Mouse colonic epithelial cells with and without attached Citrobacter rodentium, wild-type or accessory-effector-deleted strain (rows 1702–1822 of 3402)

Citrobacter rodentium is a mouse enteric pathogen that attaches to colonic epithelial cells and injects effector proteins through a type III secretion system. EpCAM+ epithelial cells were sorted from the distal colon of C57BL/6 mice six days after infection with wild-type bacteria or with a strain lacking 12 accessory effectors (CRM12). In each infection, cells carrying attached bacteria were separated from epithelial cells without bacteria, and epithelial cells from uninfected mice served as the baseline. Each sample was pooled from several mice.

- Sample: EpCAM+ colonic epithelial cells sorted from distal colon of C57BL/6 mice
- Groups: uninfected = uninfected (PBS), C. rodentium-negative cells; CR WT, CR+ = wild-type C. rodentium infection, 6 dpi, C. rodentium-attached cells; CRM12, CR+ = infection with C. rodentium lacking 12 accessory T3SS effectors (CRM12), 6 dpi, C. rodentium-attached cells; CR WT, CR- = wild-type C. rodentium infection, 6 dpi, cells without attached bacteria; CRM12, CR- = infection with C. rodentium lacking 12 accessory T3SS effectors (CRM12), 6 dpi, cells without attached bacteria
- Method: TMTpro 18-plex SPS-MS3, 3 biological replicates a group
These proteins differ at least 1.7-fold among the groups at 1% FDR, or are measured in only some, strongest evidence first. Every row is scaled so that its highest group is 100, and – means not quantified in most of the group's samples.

- Ribosomal protein eL22-like 1 (Rpl22l1) [Q9D7S7] from Mus musculus; uninfected = 44, CR WT, CR+ = 100, CRM12, CR+ = 96, CR WT, CR- = 84, CRM12, CR- = 80
- Dihydroorotate dehydrogenase (quinone) (pyrD) [D2TS75] from Citrobacter rodentium; uninfected = –, CR WT, CR+ = 100, CRM12, CR+ = 41, CR WT, CR- = –, CRM12, CR- = –
- NF-kappa-B-repressing factor (Nkrf) [Q8BY02] from Mus musculus; uninfected = 41, CR WT, CR+ = 61, CRM12, CR+ = 60, CR WT, CR- = 100, CRM12, CR- = 79
- Glutamate-rich WD repeat-containing protein 1 (Grwd1) [Q810D6] from Mus musculus; uninfected = 41, CR WT, CR+ = 75, CRM12, CR+ = 66, CR WT, CR- = 100, CRM12, CR- = 99
- Ubiquitin thioesterase OTUB1 (Otub1) [Q7TQI3] from Mus musculus; uninfected = 100, CR WT, CR+ = 46, CRM12, CR+ = 38, CR WT, CR- = 45, CRM12, CR- = 42
- Putative transporter (ROD_32721) [D2TN49] from Citrobacter rodentium; uninfected = –, CR WT, CR+ = 100, CRM12, CR+ = 38, CR WT, CR- = –, CRM12, CR- = –
- Guided entry of tail-anchored proteins factor CAMLG (Camlg) [P49070] from Mus musculus; uninfected = 44, CR WT, CR+ = 100, CRM12, CR+ = 100, CR WT, CR- = 75, CRM12, CR- = 59
- Efflux pump membrane transporter (acrB) [D2TLT8] from Citrobacter rodentium; uninfected = –, CR WT, CR+ = 100, CRM12, CR+ = 41, CR WT, CR- = –, CRM12, CR- = –
- Brefeldin A-inhibited guanine nucleotide-exchange protein 1 (Arfgef1) [G3X9K3] from Mus musculus; uninfected = 100, CR WT, CR+ = 40, CRM12, CR+ = 35, CR WT, CR- = 61, CRM12, CR- = 57
- Alpha-mannosidase 2C1 (Man2c1) [Q91W89] from Mus musculus; uninfected = 100, CR WT, CR+ = 31, CRM12, CR+ = 33, CR WT, CR- = 50, CRM12, CR- = 51
- Sodium-dependent phosphate transport protein 2B (Slc34a2) [Q9DBP0] from Mus musculus; uninfected = 100, CR WT, CR+ = 66, CRM12, CR+ = 61, CR WT, CR- = 27, CRM12, CR- = 29
- Folylpolyglutamate synthase, mitochondrial (Fpgs) [P48760] from Mus musculus; uninfected = 33, CR WT, CR+ = 47, CRM12, CR+ = 42, CR WT, CR- = 100, CRM12, CR- = 72
- Galectin-3 (Lgals3) [P16110] from Mus musculus; uninfected = 100, CR WT, CR+ = 43, CRM12, CR+ = 38, CR WT, CR- = 54, CRM12, CR- = 61
- Anionic trypsin-2 (Prss2) [P07146] from Mus musculus; uninfected = 19, CR WT, CR+ = 100, CRM12, CR+ = 50, CR WT, CR- = 32, CRM12, CR- = 25
- Ashwin (Q922M7) from Mus musculus; uninfected = 100, CR WT, CR+ = 41, CRM12, CR+ = 40, CR WT, CR- = 44, CRM12, CR- = 51
- Cystic fibrosis transmembrane conductance regulator (Cftr) [P26361] from Mus musculus; uninfected = 89, CR WT, CR+ = 38, CRM12, CR+ = 49, CR WT, CR- = 100, CRM12, CR- = 91
- TldD protein (tldD) [D2TND7] from Citrobacter rodentium; uninfected = –, CR WT, CR+ = 100, CRM12, CR+ = 35, CR WT, CR- = –, CRM12, CR- = –
- T-protein (tyrA) [D2TUM5] from Citrobacter rodentium; uninfected = –, CR WT, CR+ = 100, CRM12, CR+ = 39, CR WT, CR- = –, CRM12, CR- = –
- Echinoderm microtubule-associated protein-like 2 (Eml2) [Q7TNG5] from Mus musculus; uninfected = 100, CR WT, CR+ = 40, CRM12, CR+ = 48, CR WT, CR- = 52, CRM12, CR- = 52
- Ribosome biogenesis protein SLX9 homolog (Slx9) [P58468] from Mus musculus; uninfected = 43, CR WT, CR+ = 53, CRM12, CR+ = 57, CR WT, CR- = 100, CRM12, CR- = 86
- D-dopachrome decarboxylase (Ddt) [O35215] from Mus musculus; uninfected = 100, CR WT, CR+ = 25, CRM12, CR+ = 31, CR WT, CR- = 55, CRM12, CR- = 57
- Ectonucleoside triphosphate diphosphohydrolase 5 (Entpd5) [Q9WUZ9] from Mus musculus; uninfected = 100, CR WT, CR+ = 49, CRM12, CR+ = 62, CR WT, CR- = 50, CRM12, CR- = 61
- Syntaxin-7 (Stx7) [O70439] from Mus musculus; uninfected = 38, CR WT, CR+ = 98, CRM12, CR+ = 100, CR WT, CR- = 67, CRM12, CR- = 74
- High-affinity branched-chain amino acid ABC transporter, ATP-binding protein (livG) [D2TLI7] from Citrobacter rodentium; uninfected = –, CR WT, CR+ = 100, CRM12, CR+ = 40, CR WT, CR- = –, CRM12, CR- = –
- Solute carrier family 12 member 6 (Slc12a6) [Q924N4] from Mus musculus; uninfected = 100, CR WT, CR+ = 51, CRM12, CR+ = 58, CR WT, CR- = 44, CRM12, CR- = 56
- SH2B adapter protein 1 (Sh2b1) [Q91ZM2] from Mus musculus; uninfected = 100, CR WT, CR+ = 45, CRM12, CR+ = 41, CR WT, CR- = 51, CRM12, CR- = 54
- Interferon regulatory factor 6 (Irf6) [P97431] from Mus musculus; uninfected = 64, CR WT, CR+ = 100, CRM12, CR+ = 61, CR WT, CR- = 42, CRM12, CR- = 51
- Glutamine-dependent NAD(+) synthetase (Nadsyn1) [Q711T7] from Mus musculus; uninfected = 100, CR WT, CR+ = 37, CRM12, CR+ = 33, CR WT, CR- = 36, CRM12, CR- = 42
- Carbamoyl-phosphate synthase large chain (carB) [D2TGM0] from Citrobacter rodentium; uninfected = –, CR WT, CR+ = 100, CRM12, CR+ = 41, CR WT, CR- = –, CRM12, CR- = –
- Targeting protein for Xklp2 (Tpx2) [A2APB8] from Mus musculus; uninfected = 31, CR WT, CR+ = 44, CRM12, CR+ = 41, CR WT, CR- = 100, CRM12, CR- = 78
- Maleylacetoacetate isomerase (Gstz1) [Q9WVL0] from Mus musculus; uninfected = 100, CR WT, CR+ = 45, CRM12, CR+ = 54, CR WT, CR- = 47, CRM12, CR- = 51
- ATP-binding cassette sub-family B member 6 (Abcb6) [Q9DC29] from Mus musculus; uninfected = 100, CR WT, CR+ = 47, CRM12, CR+ = 53, CR WT, CR- = 45, CRM12, CR- = 51
- Cytochrome bo(3) ubiquinol oxidase subunit 1 (cyoB) [D2TL25] from Citrobacter rodentium; uninfected = –, CR WT, CR+ = 100, CRM12, CR+ = 44, CR WT, CR- = –, CRM12, CR- = –
- Pyridoxine/pyridoxamine 5'-phosphate oxidase (pdxH) [D2THJ8] from Citrobacter rodentium; uninfected = –, CR WT, CR+ = 100, CRM12, CR+ = 36, CR WT, CR- = –, CRM12, CR- = –
- 5-formyltetrahydrofolate cyclo-ligase (Mthfs) [Q9D110] from Mus musculus; uninfected = 100, CR WT, CR+ = 48, CRM12, CR+ = 56, CR WT, CR- = 42, CRM12, CR- = 47
- ATP-binding cassette sub-family C member 6 (Abcc6) [Q9R1S7] from Mus musculus; uninfected = 100, CR WT, CR+ = 38, CRM12, CR+ = 43, CR WT, CR- = 40, CRM12, CR- = 45
- Hexokinase-2 (Hk2) [O08528] from Mus musculus; uninfected = 100, CR WT, CR+ = 37, CRM12, CR+ = 41, CR WT, CR- = 67, CRM12, CR- = 65
- Acylamino-acid-releasing enzyme (Apeh) [Q8R146] from Mus musculus; uninfected = 100, CR WT, CR+ = 39, CRM12, CR+ = 40, CR WT, CR- = 58, CRM12, CR- = 60
- Divergent protein kinase domain 1A (Dipk1a) [Q9D6I7] from Mus musculus; uninfected = 100, CR WT, CR+ = 57, CRM12, CR+ = 58, CR WT, CR- = 42, CRM12, CR- = 38
- N-lysine methyltransferase SMYD2 (Smyd2) [Q8R5A0] from Mus musculus; uninfected = 41, CR WT, CR+ = 75, CRM12, CR+ = 74, CR WT, CR- = 100, CRM12, CR- = 79
- Phospholipid-transporting ATPase VB (Atp10b) [B1AWN4] from Mus musculus; uninfected = 47, CR WT, CR+ = 100, CRM12, CR+ = 96, CR WT, CR- = 98, CRM12, CR- = 93
- Alpha-parvin (Parva) [Q9EPC1] from Mus musculus; uninfected = 100, CR WT, CR+ = 76, CRM12, CR+ = 83, CR WT, CR- = 40, CRM12, CR- = 45
- Single-stranded DNA-binding protein (ssb) [D2TRS6] from Citrobacter rodentium; uninfected = –, CR WT, CR+ = 100, CRM12, CR+ = 40, CR WT, CR- = –, CRM12, CR- = –
- Protein CMSS1 (Cmss1) [Q9CZT6] from Mus musculus; uninfected = 39, CR WT, CR+ = 46, CRM12, CR+ = 45, CR WT, CR- = 100, CRM12, CR- = 93
- Villin-1 (Vil1) [Q62468] from Mus musculus; uninfected = 100, CR WT, CR+ = 58, CRM12, CR+ = 52, CR WT, CR- = 41, CRM12, CR- = 42
- Hydroxyacylglutathione hydrolase, mitochondrial (Hagh) [Q99KB8] from Mus musculus; uninfected = 100, CR WT, CR+ = 45, CRM12, CR+ = 51, CR WT, CR- = 40, CRM12, CR- = 49
- Putative transcriptional regulator (ROD_03761) [D2TK28] from Citrobacter rodentium; uninfected = –, CR WT, CR+ = 100, CRM12, CR+ = 35, CR WT, CR- = –, CRM12, CR- = –
- 28S rRNA (uridine-N(3))-methyltransferase (Spout1) [Q3UHX9] from Mus musculus; uninfected = 40, CR WT, CR+ = 58, CRM12, CR+ = 62, CR WT, CR- = 100, CRM12, CR- = 98
- Nucleoside-specific channel-forming protein Tsx (tsx) [D2TKZ8] from Citrobacter rodentium; uninfected = –, CR WT, CR+ = 100, CRM12, CR+ = 39, CR WT, CR- = –, CRM12, CR- = –
- Mediator of RNA polymerase II transcription subunit 15 (Med15) [Q924H2] from Mus musculus; uninfected = 40, CR WT, CR+ = 100, CRM12, CR+ = 62, CR WT, CR- = 56, CRM12, CR- = 56
- Peroxiredoxin-5, mitochondrial (Prdx5) [P99029] from Mus musculus; uninfected = 100, CR WT, CR+ = 47, CRM12, CR+ = 51, CR WT, CR- = 38, CRM12, CR- = 45
- NADH-quinone oxidoreductase subunit C/D (nuoC) [D2TH25] from Citrobacter rodentium; uninfected = –, CR WT, CR+ = 100, CRM12, CR+ = 42, CR WT, CR- = –, CRM12, CR- = –
- Mitochondrial adenyl nucleotide antiporter SLC25A24 (Slc25a24) [Q8BMD8] from Mus musculus; uninfected = 100, CR WT, CR+ = 52, CRM12, CR+ = 59, CR WT, CR- = 46, CRM12, CR- = 52
- Cyclic GMP-AMP synthase (Cgas) [Q8C6L5] from Mus musculus; uninfected = 36, CR WT, CR+ = 47, CRM12, CR+ = 57, CR WT, CR- = 100, CRM12, CR- = 74
- Myotrophin (Mtpn) [P62774] from Mus musculus; uninfected = 100, CR WT, CR+ = 39, CRM12, CR+ = 39, CR WT, CR- = 68, CRM12, CR- = 69
- Caspase-6 (Casp6) [O08738] from Mus musculus; uninfected = 100, CR WT, CR+ = 42, CRM12, CR+ = 41, CR WT, CR- = 70, CRM12, CR- = 69
- Putative outer membrane assembly protein (asmA) [D2TQL7] from Citrobacter rodentium; uninfected = –, CR WT, CR+ = 100, CRM12, CR+ = 38, CR WT, CR- = –, CRM12, CR- = –
- HMG box-containing protein 1 (Hbp1) [Q8R316] from Mus musculus; uninfected = 100, CR WT, CR+ = 53, CRM12, CR+ = 54, CR WT, CR- = 42, CRM12, CR- = 46
- Metal transporter CNNM2 (Cnnm2) [Q3TWN3] from Mus musculus; uninfected = 44, CR WT, CR+ = 83, CRM12, CR+ = 75, CR WT, CR- = 100, CRM12, CR- = 89
- Endonuclease G, mitochondrial (Endog) [O08600] from Mus musculus; uninfected = 100, CR WT, CR+ = 47, CRM12, CR+ = 45, CR WT, CR- = 41, CRM12, CR- = 46
- Putative exported protein (ROD_41611) [D2TIU8] from Citrobacter rodentium; uninfected = –, CR WT, CR+ = 100, CRM12, CR+ = 42, CR WT, CR- = –, CRM12, CR- = –
- Bleomycin hydrolase (Blmh) [Q8R016] from Mus musculus; uninfected = 100, CR WT, CR+ = 44, CRM12, CR+ = 49, CR WT, CR- = 71, CRM12, CR- = 71
- 3',5'-cyclic adenosine monophosphate phosphodiesterase CpdA (icc) [D2TRM9] from Citrobacter rodentium; uninfected = –, CR WT, CR+ = 100, CRM12, CR+ = 29, CR WT, CR- = –, CRM12, CR- = –
- Zinc finger protein 414 (Znf414) [Q9DCK4] from Mus musculus; uninfected = 100, CR WT, CR+ = 31, CRM12, CR+ = 26, CR WT, CR- = 48, CRM12, CR- = 44
- Glycerol-3-phosphate dehydrogenase 1-like protein (Gpd1l) [Q3ULJ0] from Mus musculus; uninfected = 100, CR WT, CR+ = 47, CRM12, CR+ = 49, CR WT, CR- = 53, CRM12, CR- = 55
- Parkinson disease protein 7 homolog (Park7) [Q99LX0] from Mus musculus; uninfected = 100, CR WT, CR+ = 45, CRM12, CR+ = 55, CR WT, CR- = 59, CRM12, CR- = 68
- Propionyl-CoA carboxylase alpha chain, mitochondrial (Pcca) [Q91ZA3] from Mus musculus; uninfected = 100, CR WT, CR+ = 46, CRM12, CR+ = 54, CR WT, CR- = 44, CRM12, CR- = 52
- Cytoskeleton-associated protein 4 (Ckap4) [Q8BMK4] from Mus musculus; uninfected = 47, CR WT, CR+ = 93, CRM12, CR+ = 84, CR WT, CR- = 100, CRM12, CR- = 90
- Serine/threonine-protein phosphatase 5 (Ppp5c) [Q60676] from Mus musculus; uninfected = 100, CR WT, CR+ = 40, CRM12, CR+ = 41, CR WT, CR- = 62, CRM12, CR- = 63
- Tubulointerstitial nephritis antigen-like (Tinagl1) [Q99JR5] from Mus musculus; uninfected = 34, CR WT, CR+ = 100, CRM12, CR+ = 78, CR WT, CR- = 94, CRM12, CR- = 71
- Ankyrin repeat domain-containing protein 22 (Ankrd22) [Q9D3J5] from Mus musculus; uninfected = 40, CR WT, CR+ = 100, CRM12, CR+ = 87, CR WT, CR- = 82, CRM12, CR- = 80
- Receptor-interacting serine/threonine-protein kinase 3 (Ripk3) [Q9QZL0] from Mus musculus; uninfected = 39, CR WT, CR+ = 70, CRM12, CR+ = 65, CR WT, CR- = 100, CRM12, CR- = 91
- Ubiquitin carboxyl-terminal hydrolase 53 (Usp53) [P15975] from Mus musculus; uninfected = 100, CR WT, CR+ = 59, CRM12, CR+ = 62, CR WT, CR- = 45, CRM12, CR- = 56
- Ras-related protein Rab-31 (Rab31) [Q921E2] from Mus musculus; uninfected = 100, CR WT, CR+ = 75, CRM12, CR+ = 74, CR WT, CR- = 42, CRM12, CR- = 45
- Signal peptide peptidase-like 2A (Sppl2a) [Q9JJF9] from Mus musculus; uninfected = 43, CR WT, CR+ = 100, CRM12, CR+ = 79, CR WT, CR- = 80, CRM12, CR- = 77
- 2'-5'-oligoadenylate synthase-like protein 1 (Oasl1) [Q8VI94] from Mus musculus; uninfected = 100, CR WT, CR+ = 68, CRM12, CR+ = 63, CR WT, CR- = 35, CRM12, CR- = 42
- Formate dehydrogenase iron-sulfur subunit (fdoH) [D2TUA3] from Citrobacter rodentium; uninfected = –, CR WT, CR+ = 100, CRM12, CR+ = 43, CR WT, CR- = –, CRM12, CR- = –
- Colicin import protein (tolA) [D2TPE1] from Citrobacter rodentium; uninfected = –, CR WT, CR+ = 100, CRM12, CR+ = 42, CR WT, CR- = –, CRM12, CR- = –
- Periplasmic serine endoprotease DegP-like (degQ) [D2TP51] from Citrobacter rodentium; uninfected = –, CR WT, CR+ = 100, CRM12, CR+ = 35, CR WT, CR- = –, CRM12, CR- = –
- NEDD8-activating enzyme E1 regulatory subunit (Nae1) [Q8VBW6] from Mus musculus; uninfected = 100, CR WT, CR+ = 47, CRM12, CR+ = 40, CR WT, CR- = 54, CRM12, CR- = 49
- site-specific DNA-methyltransferase (adenine-specific) (ROD_33411) [D2TNZ8] from Citrobacter rodentium; uninfected = –, CR WT, CR+ = 100, CRM12, CR+ = 39, CR WT, CR- = –, CRM12, CR- = –
- Succinyl-diaminopimelate desuccinylase (dapE) [D2TTA6] from Citrobacter rodentium; uninfected = –, CR WT, CR+ = 100, CRM12, CR+ = 41, CR WT, CR- = –, CRM12, CR- = –
- Putative rhodanase-like exported protein (ROD_42051) [D2TIZ1] from Citrobacter rodentium; uninfected = –, CR WT, CR+ = 100, CRM12, CR+ = 42, CR WT, CR- = –, CRM12, CR- = –
- Mitoferrin-2 (Slc25a28) [Q8R0Z5] from Mus musculus; uninfected = 39, CR WT, CR+ = 69, CRM12, CR+ = 66, CR WT, CR- = 100, CRM12, CR- = 99
- Inosine-5'-monophosphate dehydrogenase 2 (Impdh2) [P24547] from Mus musculus; uninfected = 42, CR WT, CR+ = 59, CRM12, CR+ = 57, CR WT, CR- = 100, CRM12, CR- = 75
- Zinc finger homeobox protein 3 (Zfhx3) [Q61329] from Mus musculus; uninfected = 38, CR WT, CR+ = 60, CRM12, CR+ = 74, CR WT, CR- = 100, CRM12, CR- = 81
- EEF1A lysine methyltransferase 2 (Eef1akmt2) [Q9D853] from Mus musculus; uninfected = 100, CR WT, CR+ = 43, CRM12, CR+ = 45, CR WT, CR- = 42, CRM12, CR- = 44
- NF-kappa-B essential modulator (Ikbkg) [O88522] from Mus musculus; uninfected = 100, CR WT, CR+ = 44, CRM12, CR+ = 49, CR WT, CR- = 59, CRM12, CR- = 61
- Selenide, water dikinase 1 (Sephs1) [Q8BH69] from Mus musculus; uninfected = 100, CR WT, CR+ = 45, CRM12, CR+ = 39, CR WT, CR- = 48, CRM12, CR- = 48
- Ras suppressor protein 1 (Rsu1) [Q01730] from Mus musculus; uninfected = 100, CR WT, CR+ = 70, CRM12, CR+ = 79, CR WT, CR- = 45, CRM12, CR- = 51
- Phospho-2-dehydro-3-deoxyheptonate aldolase (aroF) [D2TUM6] from Citrobacter rodentium; uninfected = –, CR WT, CR+ = 100, CRM12, CR+ = 42, CR WT, CR- = –, CRM12, CR- = –
- Ribosyldihydronicotinamide dehydrogenase [quinone] (Nqo2) [Q9JI75] from Mus musculus; uninfected = 100, CR WT, CR+ = 53, CRM12, CR+ = 54, CR WT, CR- = 40, CRM12, CR- = 47
- Exopolyphosphatase PRUNE1 (Prune1) [Q8BIW1] from Mus musculus; uninfected = 100, CR WT, CR+ = 48, CRM12, CR+ = 46, CR WT, CR- = 44, CRM12, CR- = 46
- Unconventional myosin-Ib (Myo1b) [P46735] from Mus musculus; uninfected = 42, CR WT, CR+ = 44, CRM12, CR+ = 55, CR WT, CR- = 100, CRM12, CR- = 90
- Stathmin (Stmn1) [P54227] from Mus musculus; uninfected = 45, CR WT, CR+ = 39, CRM12, CR+ = 48, CR WT, CR- = 100, CRM12, CR- = 85
- protein-secreting ATPase (escN) [D2TKF5] from Citrobacter rodentium; uninfected = –, CR WT, CR+ = 100, CRM12, CR+ = 36, CR WT, CR- = –, CRM12, CR- = –
- Immunoglobulin J chain (Jchain) [P01592] from Mus musculus; uninfected = 100, CR WT, CR+ = 35, CRM12, CR+ = 45, CR WT, CR- = 34, CRM12, CR- = 44
- Protein PALS2 (Pals2) [Q9JLB0] from Mus musculus; uninfected = 100, CR WT, CR+ = 45, CRM12, CR+ = 41, CR WT, CR- = 50, CRM12, CR- = 51
- Outer membrane protein assembly factor BamC (nlpB) [D2TTB2] from Citrobacter rodentium; uninfected = –, CR WT, CR+ = 100, CRM12, CR+ = 36, CR WT, CR- = –, CRM12, CR- = –
- Fermitin family homolog 3 (Fermt3) [Q8K1B8] from Mus musculus; uninfected = 77, CR WT, CR+ = 100, CRM12, CR+ = 86, CR WT, CR- = 36, CRM12, CR- = 38
- Inositol 1,4,5-trisphosphate-gated calcium channel ITPR2 (Itpr2) [Q9Z329] from Mus musculus; uninfected = 100, CR WT, CR+ = 50, CRM12, CR+ = 58, CR WT, CR- = 47, CRM12, CR- = 56
- Methylcytosine dioxygenase TET2 (Tet2) [Q4JK59] from Mus musculus; uninfected = 40, CR WT, CR+ = 90, CRM12, CR+ = 100, CR WT, CR- = 86, CRM12, CR- = 93
- Microtubule-associated protein 1 light chain 3 beta (Map1lc3b) [Q9CQV6] from Mus musculus; uninfected = 43, CR WT, CR+ = 100, CRM12, CR+ = 91, CR WT, CR- = 94, CRM12, CR- = 81
- Serine/threonine-protein phosphatase 6 regulatory ankyrin repeat subunit B (Ankrd44) [B2RXR6] from Mus musculus; uninfected = 100, CR WT, CR+ = 42, CRM12, CR+ = 37, CR WT, CR- = 52, CRM12, CR- = 49
- Transcription-repair-coupling factor (mfd) [D2TTV2] from Citrobacter rodentium; uninfected = –, CR WT, CR+ = 100, CRM12, CR+ = 41, CR WT, CR- = –, CRM12, CR- = –
- Dimethyladenosine transferase 2, mitochondrial (Tfb2m) [Q3TL26] from Mus musculus; uninfected = 47, CR WT, CR+ = 60, CRM12, CR+ = 63, CR WT, CR- = 100, CRM12, CR- = 87
- 24-hydroxycholesterol 7-alpha-hydroxylase (Cyp39a1) [Q9JKJ9] from Mus musculus; uninfected = 43, CR WT, CR+ = 66, CRM12, CR+ = 71, CR WT, CR- = 100, CRM12, CR- = 92
- PALM2-AKAP2 fusion protein (Pakap) [O54931] from Mus musculus; uninfected = 100, CR WT, CR+ = 71, CRM12, CR+ = 82, CR WT, CR- = 38, CRM12, CR- = 55
- Proto-oncogene tyrosine-protein kinase Src (Src) [P05480] from Mus musculus; uninfected = 100, CR WT, CR+ = 55, CRM12, CR+ = 52, CR WT, CR- = 47, CRM12, CR- = 55
- GRB2-associated and regulator of MAPK protein (Garem1) [Q3UFT3] from Mus musculus; uninfected = 100, CR WT, CR+ = 43, CRM12, CR+ = 48, CR WT, CR- = 46, CRM12, CR- = 52
- Breakpoint cluster region protein (Bcr) [Q6PAJ1] from Mus musculus; uninfected = 100, CR WT, CR+ = 42, CRM12, CR+ = 44, CR WT, CR- = 55, CRM12, CR- = 59
- 3-isopropylmalate dehydratase large subunit (leuC) [D2TGG4] from Citrobacter rodentium; uninfected = –, CR WT, CR+ = 100, CRM12, CR+ = 41, CR WT, CR- = –, CRM12, CR- = –
- Alanine aminotransferase 2 (Gpt2) [Q8BGT5] from Mus musculus; uninfected = 100, CR WT, CR+ = 50, CRM12, CR+ = 65, CR WT, CR- = 40, CRM12, CR- = 53
- Mitogen-activated protein kinase kinase kinase 2 (Map3k2) [Q61083] from Mus musculus; uninfected = 100, CR WT, CR+ = 47, CRM12, CR+ = 40, CR WT, CR- = 54, CRM12, CR- = 58
- Interferon regulatory factor 1 (Irf1) [P15314] from Mus musculus; uninfected = 42, CR WT, CR+ = 100, CRM12, CR+ = 52, CR WT, CR- = 59, CRM12, CR- = 42
- Glycerol-3-phosphate acyltransferase (plsB) [D2TSL9] from Citrobacter rodentium; uninfected = –, CR WT, CR+ = 100, CRM12, CR+ = 49, CR WT, CR- = –, CRM12, CR- = –
- DNA fragmentation factor subunit beta (Dffb) [O54788] from Mus musculus; uninfected = 100, CR WT, CR+ = 34, CRM12, CR+ = 42, CR WT, CR- = 49, CRM12, CR- = 57
- Sorting nexin-15 (Snx15) [Q91WE1] from Mus musculus; uninfected = 100, CR WT, CR+ = 42, CRM12, CR+ = 37, CR WT, CR- = 58, CRM12, CR- = 55
- Asparagine synthetase [glutamine-hydrolyzing] (Asns) [Q61024] from Mus musculus; uninfected = 39, CR WT, CR+ = 97, CRM12, CR+ = 73, CR WT, CR- = 100, CRM12, CR- = 81
- N-acylethanolamine-hydrolyzing acid amidase (Naaa) [Q9D7V9] from Mus musculus; uninfected = 100, CR WT, CR+ = 42, CRM12, CR+ = 50, CR WT, CR- = 44, CRM12, CR- = 50
- DNA-directed RNA polymerases I and III subunit RPAC2 (Polr1d) [P97304] from Mus musculus; uninfected = 38, CR WT, CR+ = 67, CRM12, CR+ = 68, CR WT, CR- = 100, CRM12, CR- = 85